**Skin mucus proteins of common carp (Cyprinus carpio) before and after exposure to the ciliate Ichthyophthirius multifiliis**

Ichthyophthirius multifiliis is a ciliated protozoan that causes white spot disease in freshwater fish. Its infective stage burrows into the skin epidermis, where it feeds and grows before breaking out again. Juvenile carp were exposed by sharing a tank with naturally infected giant gourami, and skin mucus was scraped from unexposed control fish and from exposed fish 1 and 9 days later. The mucus sample includes sloughed epidermal cells as well as secreted proteins.

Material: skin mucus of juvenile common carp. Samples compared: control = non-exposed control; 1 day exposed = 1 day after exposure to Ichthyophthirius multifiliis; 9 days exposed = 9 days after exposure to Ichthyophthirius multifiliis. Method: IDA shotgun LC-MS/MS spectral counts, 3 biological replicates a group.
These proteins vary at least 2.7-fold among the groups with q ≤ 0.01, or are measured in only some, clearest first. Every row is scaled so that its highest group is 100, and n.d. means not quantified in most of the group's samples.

id,protein name,control,1 day exposed,9 days exposed
col6a3,Collagen alpha-3(VI) chain,100,1,n.d.
LOC122140051,Serpin B6,6,22,100
LOC109047943,"Keratin, type I cytoskeletal 18",6,17,100
LOC109071228,Galactose-specific lectin nattectin-like,4,100,29
LOC109057723,Metalloendopeptidase,7,100,15
A0A8C1MP35,Myxovirus (influenza virus) resistance D,8,54,100
LOC109082928,F-box only protein 50-like,8,29,100
LOC109066337,High mobility group protein B2,100,11,59
A0A8C1VGF0,Filamin B,11,31,100
LOC109069177,Intermediate filament protein ON3-like,100,76,21
LOC109111704,B30.2/SPRY domain-containing protein,n.d.,100,11
A0A8C1UAN5,Fructose-bisphosphate aldolase,100,63,14
LOC109077331,"Keratin, type I cytoskeletal 18-like isoform X1",100,66,11
scinlb,Macrophage-capping protein,87,100,22
A0A8C2JCV7,Macrophage-capping protein,100,88,20
LOC109102979,Lysine--tRNA ligase,100,41,26
serbp1a,SERPINE1 mRNA binding protein 1a isoform X1,87,23,100
A0A8C1SRL3,Serpin B6,27,32,100

The interferon-induced antiviral GTPase Mx rises by day 1 and is highest at day 9, as are serpin B6, filamin B and keratin type I cytoskeletal 18, which fits an ongoing immune and epithelial repair response. Collagen alpha-3(VI) is highest in controls, barely detected at day 1 and not detected at day 9, while a nattectin-like lectin and a metalloendopeptidase peak at day 1. The infected donor fish came from a pet store and could have carried other pathogens, so the interferon response may not be due to the parasite alone.